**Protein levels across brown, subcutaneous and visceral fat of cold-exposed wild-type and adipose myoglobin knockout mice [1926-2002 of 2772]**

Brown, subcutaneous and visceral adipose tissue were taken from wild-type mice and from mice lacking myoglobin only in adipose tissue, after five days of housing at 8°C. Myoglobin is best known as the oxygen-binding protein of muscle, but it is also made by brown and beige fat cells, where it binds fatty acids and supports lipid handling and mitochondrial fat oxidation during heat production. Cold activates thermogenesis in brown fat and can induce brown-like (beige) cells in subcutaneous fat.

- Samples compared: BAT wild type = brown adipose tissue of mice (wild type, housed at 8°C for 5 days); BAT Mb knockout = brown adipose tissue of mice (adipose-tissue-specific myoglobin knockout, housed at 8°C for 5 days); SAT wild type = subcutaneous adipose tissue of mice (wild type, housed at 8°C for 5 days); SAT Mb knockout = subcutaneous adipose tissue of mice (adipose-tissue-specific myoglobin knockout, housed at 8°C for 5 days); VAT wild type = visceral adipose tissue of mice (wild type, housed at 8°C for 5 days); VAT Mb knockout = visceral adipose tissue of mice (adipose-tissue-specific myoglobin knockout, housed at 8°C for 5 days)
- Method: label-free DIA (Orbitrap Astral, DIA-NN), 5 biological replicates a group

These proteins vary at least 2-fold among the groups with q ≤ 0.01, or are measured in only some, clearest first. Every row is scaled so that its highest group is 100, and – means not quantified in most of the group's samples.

- Protein DENND6A (Dennd6a) [Q8BH65] — BAT wild type = 47, BAT Mb knockout = 48, SAT wild type = 77, SAT Mb knockout = 91, VAT wild type = 86, VAT Mb knockout = 100
- Putative protein-lysine deacylase ABHD14B (Abhd14b) [Q8VCR7] — BAT wild type = 47, BAT Mb knockout = 47, SAT wild type = 90, SAT Mb knockout = 93, VAT wild type = 100, VAT Mb knockout = 84
- Dymeclin (Dym) [Q8CHY3] — BAT wild type = 28, BAT Mb knockout = 38, SAT wild type = 100, SAT Mb knockout = 78, VAT wild type = 66, VAT Mb knockout = 69
- TBC1 domain family member 23 (Tbc1d23) [Q8K0F1] — BAT wild type = 39, BAT Mb knockout = 43, SAT wild type = 100, SAT Mb knockout = 91, VAT wild type = 70, VAT Mb knockout = 84
- 2-oxoglutarate and iron-dependent oxygenase domain-containing protein 3 (Ogfod3) [Q9D136] — BAT wild type = 100, BAT Mb knockout = 87, SAT wild type = 55, SAT Mb knockout = 61, VAT wild type = 43, VAT Mb knockout = 37
- ADP-ribosylation factor-binding protein GGA2 (Gga2) [Q6P5E6] — BAT wild type = 52, BAT Mb knockout = 47, SAT wild type = 94, SAT Mb knockout = 100, VAT wild type = 98, VAT Mb knockout = 86
- Protein MEMO1 (Memo1) [Q91VH6] — BAT wild type = 99, BAT Mb knockout = 100, SAT wild type = 57, SAT Mb knockout = 58, VAT wild type = 50, VAT Mb knockout = 52
- Store-operated calcium entry-associated regulatory factor (Saraf) [Q8R3Q0] — BAT wild type = 100, BAT Mb knockout = 91, SAT wild type = 54, SAT Mb knockout = 48, VAT wild type = 47, VAT Mb knockout = 51
- Ras-related protein Rab-13 (Rab13) [Q9DD03] — BAT wild type = 47, BAT Mb knockout = 50, SAT wild type = 100, SAT Mb knockout = 88, VAT wild type = 89, VAT Mb knockout = 84
- Multiple inositol polyphosphate phosphatase 1 (Minpp1) [Q9Z2L6] — BAT wild type = 55, BAT Mb knockout = 42, SAT wild type = 93, SAT Mb knockout = 96, VAT wild type = 100, VAT Mb knockout = 100
- SRSF protein kinase 1 (Srpk1) [O70551] — BAT wild type = 100, BAT Mb knockout = 91, SAT wild type = 29, SAT Mb knockout = 30, VAT wild type = 50, VAT Mb knockout = 43
- GDP-fucose protein O-fucosyltransferase 4 (Fut11) [Q8BHC9] — BAT wild type = 46, BAT Mb knockout = 42, SAT wild type = 100, SAT Mb knockout = 90, VAT wild type = 91, VAT Mb knockout = 88
- H-2 class I histocompatibility antigen, K-B alpha chain (H2-K1) [P01901] — BAT wild type = 49, BAT Mb knockout = 54, SAT wild type = 97, SAT Mb knockout = 100, VAT wild type = 95, VAT Mb knockout = 95
- Actin nucleation-promoting factor WAS (Was) [P70315] — BAT wild type = 43, BAT Mb knockout = 40, SAT wild type = 45, SAT Mb knockout = 61, VAT wild type = 90, VAT Mb knockout = 100
- pre-rRNA 2'-O-ribose RNA methyltransferase FTSJ3 (Ftsj3) [Q9DBE9] — BAT wild type = 100, BAT Mb knockout = 96, SAT wild type = 35, SAT Mb knockout = 37, VAT wild type = 41, VAT Mb knockout = 43
- LIM and cysteine-rich domains protein 1 (Lmcd1) [Q8VEE1] — BAT wild type = 42, BAT Mb knockout = 40, SAT wild type = 100, SAT Mb knockout = 78, VAT wild type = 61, VAT Mb knockout = 71
- Homocysteine-responsive endoplasmic reticulum-resident ubiquitin-like domain member 1 protein (Herpud1) [Q9JJK5] — BAT wild type = 88, BAT Mb knockout = 100, SAT wild type = 44, SAT Mb knockout = 38, VAT wild type = 29, VAT Mb knockout = 30
- Centrosomal protein of 131 kDa (Cep131) [Q62036] — BAT wild type = 100, BAT Mb knockout = 86, SAT wild type = 55, SAT Mb knockout = 51, VAT wild type = 36, VAT Mb knockout = 38
- Ragulator complex protein LAMTOR3 (Lamtor3) [O88653] — BAT wild type = 100, BAT Mb knockout = 98, SAT wild type = 44, SAT Mb knockout = 49, VAT wild type = 62, VAT Mb knockout = 61
- Protein C3orf33 homolog (Q8BN57) — BAT wild type = 76, BAT Mb knockout = 100, SAT wild type = 38, SAT Mb knockout = 39, VAT wild type = 42, VAT Mb knockout = 39
- NHS-like protein 3 (Nhsl3) [A2A7S8] — BAT wild type = 84, BAT Mb knockout = 100, SAT wild type = 21, SAT Mb knockout = 26, VAT wild type = 40, VAT Mb knockout = 36
- Endoplasmic reticulum mannosyl-oligosaccharide 1,2-alpha-mannosidase (Man1b1) [A2AJ15] — BAT wild type = 43, BAT Mb knockout = 47, SAT wild type = 91, SAT Mb knockout = 100, VAT wild type = 82, VAT Mb knockout = 82
- Tyrosine-protein phosphatase non-receptor type substrate 1 (Sirpa) [P97797] — BAT wild type = 34, BAT Mb knockout = 39, SAT wild type = 53, SAT Mb knockout = 56, VAT wild type = 100, VAT Mb knockout = 87
- C5a anaphylatoxin chemotactic receptor 1 (C5ar1) [P30993] — BAT wild type = 25, BAT Mb knockout = 30, SAT wild type = 50, SAT Mb knockout = 45, VAT wild type = 100, VAT Mb knockout = 94
- Coiled-coil domain-containing protein 25 (Ccdc25) [Q78PG9] — BAT wild type = 53, BAT Mb knockout = 49, SAT wild type = 100, SAT Mb knockout = 94, VAT wild type = 93, VAT Mb knockout = 99
- Transmembrane protein 192 (Tmem192) [Q9CXT7] — BAT wild type = 39, BAT Mb knockout = 40, SAT wild type = 77, SAT Mb knockout = 69, VAT wild type = 76, VAT Mb knockout = 100
- Epsin-2 (Epn2) [Q8CHU3] — BAT wild type = 43, BAT Mb knockout = 43, SAT wild type = 100, SAT Mb knockout = 97, VAT wild type = 71, VAT Mb knockout = 76
- Glycylpeptide N-tetradecanoyltransferase 2 (Nmt2) [O70311] — BAT wild type = 100, BAT Mb knockout = 97, SAT wild type = 54, SAT Mb knockout = 59, VAT wild type = 41, VAT Mb knockout = 45
- Double-stranded RNA-binding protein Staufen homolog 1 (Stau1) [Q9Z108] — BAT wild type = 93, BAT Mb knockout = 100, SAT wild type = 49, SAT Mb knockout = 53, VAT wild type = 55, VAT Mb knockout = 57
- Rho GTPase-activating protein 24 (Arhgap24) [Q8C4V1] — BAT wild type = 48, BAT Mb knockout = 55, SAT wild type = 85, SAT Mb knockout = 100, VAT wild type = 81, VAT Mb knockout = 100
- Signal transducer and activator of transcription 2 (Stat2) [Q9WVL2] — BAT wild type = 45, BAT Mb knockout = 46, SAT wild type = 91, SAT Mb knockout = 94, VAT wild type = 97, VAT Mb knockout = 100
- Legumain (Lgmn) [O89017] — BAT wild type = 30, BAT Mb knockout = 31, SAT wild type = 35, SAT Mb knockout = 51, VAT wild type = 88, VAT Mb knockout = 100
- Ubiquitin carboxyl-terminal hydrolase MINDY-2 (Mindy2) [Q6PDI6] — BAT wild type = 90, BAT Mb knockout = 100, SAT wild type = 50, SAT Mb knockout = 41, VAT wild type = 52, VAT Mb knockout = 45
- SLAIN motif-containing protein 2 (Slain2) [Q8CI08] — BAT wild type = 100, BAT Mb knockout = 97, SAT wild type = 47, SAT Mb knockout = 51, VAT wild type = 52, VAT Mb knockout = 41
- Protein sel-1 homolog 1 (Sel1l) [Q9Z2G6] — BAT wild type = 37, BAT Mb knockout = 42, SAT wild type = 75, SAT Mb knockout = 100, VAT wild type = 69, VAT Mb knockout = 75
- Elongation factor 1-delta (Eef1d) [P57776] — BAT wild type = 100, BAT Mb knockout = 99, SAT wild type = 48, SAT Mb knockout = 44, VAT wild type = 50, VAT Mb knockout = 39
- BAG family molecular chaperone regulator 2 (Bag2) [Q91YN9] — BAT wild type = 94, BAT Mb knockout = 100, SAT wild type = 49, SAT Mb knockout = 44, VAT wild type = 47, VAT Mb knockout = 43
- C-type lectin domain family 10 member A (Clec10a) [P49300] — BAT wild type = 27, BAT Mb knockout = 28, SAT wild type = 67, SAT Mb knockout = 100, VAT wild type = 57, VAT Mb knockout = 50
- SAYSvFN domain-containing protein 1 (Saysd1) [Q8K190] — BAT wild type = 91, BAT Mb knockout = 100, SAT wild type = 40, SAT Mb knockout = 42, VAT wild type = 42, VAT Mb knockout = 41
- E3 ubiquitin-protein ligase UBR3 (Ubr3) [Q5U430] — BAT wild type = 49, BAT Mb knockout = 54, SAT wild type = 100, SAT Mb knockout = 97, VAT wild type = 86, VAT Mb knockout = 91
- CUE domain-containing protein 1 (Cuedc1) [Q8R3V6] — BAT wild type = 46, BAT Mb knockout = 44, SAT wild type = 100, SAT Mb knockout = 80, VAT wild type = 98, VAT Mb knockout = 66
- Beta-1,4-glucuronyltransferase 1 (B4gat1) [Q8BWP8] — BAT wild type = 48, BAT Mb knockout = 41, SAT wild type = 98, SAT Mb knockout = 100, VAT wild type = 67, VAT Mb knockout = 74
- Serine racemase (Srr) [Q9QZX7] — BAT wild type = 40, BAT Mb knockout = 36, SAT wild type = 100, SAT Mb knockout = 95, VAT wild type = 95, VAT Mb knockout = 77
- Serine/threonine-protein phosphatase 6 regulatory ankyrin repeat subunit A (Ankrd28) [Q505D1] — BAT wild type = 100, BAT Mb knockout = 96, SAT wild type = 48, SAT Mb knockout = 44, VAT wild type = 42, VAT Mb knockout = 44
- Delta(14)-sterol reductase TM7SF2 (Tm7sf2) [Q71KT5] — BAT wild type = 39, BAT Mb knockout = 44, SAT wild type = 76, SAT Mb knockout = 100, VAT wild type = 68, VAT Mb knockout = 91
- Chitinase domain-containing protein 1 (Chid1) [Q922Q9] — BAT wild type = 48, BAT Mb knockout = 56, SAT wild type = 95, SAT Mb knockout = 82, VAT wild type = 100, VAT Mb knockout = 90
- E3 ubiquitin-protein ligase UBR1 (Ubr1) [O70481] — BAT wild type = 48, BAT Mb knockout = 46, SAT wild type = 96, SAT Mb knockout = 100, VAT wild type = 71, VAT Mb knockout = 87
- Gamma-adducin (Add3) [Q9QYB5] — BAT wild type = 100, BAT Mb knockout = 100, SAT wild type = 48, SAT Mb knockout = 51, VAT wild type = 57, VAT Mb knockout = 48
- Myeloid-associated differentiation marker (Myadm) [O35682] — BAT wild type = 48, BAT Mb knockout = 43, SAT wild type = 100, SAT Mb knockout = 93, VAT wild type = 79, VAT Mb knockout = 72
- Beta-enolase (Eno3) [P21550] — BAT wild type = 100, BAT Mb knockout = 100, SAT wild type = 33, SAT Mb knockout = 35, VAT wild type = 34, VAT Mb knockout = 42
- ATP-dependent 6-phosphofructokinase, muscle type (Pfkm) [P47857] — BAT wild type = 91, BAT Mb knockout = 100, SAT wild type = 48, SAT Mb knockout = 43, VAT wild type = 31, VAT Mb knockout = 28
- GRB2-associated-binding protein 1 (Gab1) [Q9QYY0] — BAT wild type = 49, BAT Mb knockout = 43, SAT wild type = 100, SAT Mb knockout = 91, VAT wild type = 81, VAT Mb knockout = 69
- Nucleolar RNA helicase 2 (Ddx21) [Q9JIK5] — BAT wild type = 88, BAT Mb knockout = 100, SAT wild type = 51, SAT Mb knockout = 49, VAT wild type = 54, VAT Mb knockout = 61
- Semaphorin-4B (Sema4b) [Q62179] — BAT wild type = 100, BAT Mb knockout = 73, SAT wild type = 49, SAT Mb knockout = 42, VAT wild type = 45, VAT Mb knockout = 37
- Tetratricopeptide repeat protein 28 (Ttc28) [Q80XJ3] — BAT wild type = 46, BAT Mb knockout = 53, SAT wild type = 94, SAT Mb knockout = 100, VAT wild type = 83, VAT Mb knockout = 84
- Iron-sulfur cluster assembly enzyme ISCU (Iscu) [Q9D7P6] — BAT wild type = 97, BAT Mb knockout = 100, SAT wild type = 47, SAT Mb knockout = 48, VAT wild type = 47, VAT Mb knockout = 43
- Dolichyl-diphosphooligosaccharide--protein glycosyltransferase subunit STT3A (Stt3a) [P46978] — BAT wild type = 38, BAT Mb knockout = 40, SAT wild type = 74, SAT Mb knockout = 76, VAT wild type = 82, VAT Mb knockout = 100
- Dephospho-CoA kinase domain-containing protein (Dcakd) [Q8BHC4] — BAT wild type = 48, BAT Mb knockout = 47, SAT wild type = 91, SAT Mb knockout = 94, VAT wild type = 82, VAT Mb knockout = 100
- Alpha-synuclein (Snca) [O55042] — BAT wild type = 84, BAT Mb knockout = 100, SAT wild type = 24, SAT Mb knockout = 29, VAT wild type = 31, VAT Mb knockout = 21
- Tricarboxylate transport protein, mitochondrial (Slc25a1) [Q8JZU2] — BAT wild type = 100, BAT Mb knockout = 95, SAT wild type = 66, SAT Mb knockout = 56, VAT wild type = 32, VAT Mb knockout = 63
- ATP-dependent RNA helicase DDX3X (Ddx3x) [Q62167] — BAT wild type = 87, BAT Mb knockout = 100, SAT wild type = 38, SAT Mb knockout = 39, VAT wild type = 40, VAT Mb knockout = 30
- Protein S100-A4 (S100a4) [P07091] — BAT wild type = 36, BAT Mb knockout = 34, SAT wild type = 56, SAT Mb knockout = 68, VAT wild type = 79, VAT Mb knockout = 100
- Transmembrane protein 120B (Tmem120b) [Q3TA38] — BAT wild type = 31, BAT Mb knockout = 31, SAT wild type = 73, SAT Mb knockout = 100, VAT wild type = 71, VAT Mb knockout = 66
- ADP-ribosyl cyclase/cyclic ADP-ribose hydrolase 1 (Cd38) [P56528] — BAT wild type = 100, BAT Mb knockout = 100, SAT wild type = 38, SAT Mb knockout = 38, VAT wild type = 45, VAT Mb knockout = 50
- Peroxiredoxin-6 (Prdx6) [O08709] — BAT wild type = 90, BAT Mb knockout = 100, SAT wild type = 48, SAT Mb knockout = 50, VAT wild type = 54, VAT Mb knockout = 46
- Lysophospholipid acyltransferase 5 (Lpcat3) [Q91V01] — BAT wild type = 42, BAT Mb knockout = 48, SAT wild type = 88, SAT Mb knockout = 85, VAT wild type = 78, VAT Mb knockout = 100
- Cathepsin F (Ctsf) [Q9R013] — BAT wild type = 96, BAT Mb knockout = 100, SAT wild type = 46, SAT Mb knockout = 44, VAT wild type = 49, VAT Mb knockout = 49
- cGMP-dependent 3',5'-cyclic phosphodiesterase (Pde2a) [Q922S4] — BAT wild type = 50, BAT Mb knockout = 53, SAT wild type = 100, SAT Mb knockout = 90, VAT wild type = 90, VAT Mb knockout = 96
- Acyl-CoA synthetase short-chain family member 3, mitochondrial (Acss3) [Q14DH7] — BAT wild type = 100, BAT Mb knockout = 91, SAT wild type = 52, SAT Mb knockout = 45, VAT wild type = 40, VAT Mb knockout = 39
- CD82 antigen (Cd82) [P40237] — BAT wild type = 38, BAT Mb knockout = 34, SAT wild type = 61, SAT Mb knockout = 66, VAT wild type = 100, VAT Mb knockout = 98
- Tripartite motif-containing protein 12A (Trim12a) [Q99PQ1] — BAT wild type = 41, BAT Mb knockout = 55, SAT wild type = 57, SAT Mb knockout = 100, VAT wild type = 86, VAT Mb knockout = 94
- Tumor necrosis factor receptor type 1-associated DEATH domain protein (Tradd) [Q3U0V2] — BAT wild type = 50, BAT Mb knockout = 48, SAT wild type = 75, SAT Mb knockout = 87, VAT wild type = 100, VAT Mb knockout = 100
- Phosphopentomutase (Pgm2) [Q7TSV4] — BAT wild type = 49, BAT Mb knockout = 50, SAT wild type = 80, SAT Mb knockout = 81, VAT wild type = 100, VAT Mb knockout = 95
- Protein CDV3 (Cdv3) [Q4VAA2] — BAT wild type = 100, BAT Mb knockout = 91, SAT wild type = 41, SAT Mb knockout = 44, VAT wild type = 43, VAT Mb knockout = 32
- Sarcosine dehydrogenase, mitochondrial (Sardh) [Q99LB7] — BAT wild type = 41, BAT Mb knockout = 29, SAT wild type = 70, SAT Mb knockout = 100, VAT wild type = 81, VAT Mb knockout = 80
- RalA-binding protein 1 (Ralbp1) [Q62172] — BAT wild type = 39, BAT Mb knockout = 40, SAT wild type = 72, SAT Mb knockout = 76, VAT wild type = 86, VAT Mb knockout = 100
- UDP-N-acetylglucosamine transferase subunit ALG13 (Alg13) [Q9D8C3] — BAT wild type = 100, BAT Mb knockout = 89, SAT wild type = 56, SAT Mb knockout = 65, VAT wild type = 52, VAT Mb knockout = 34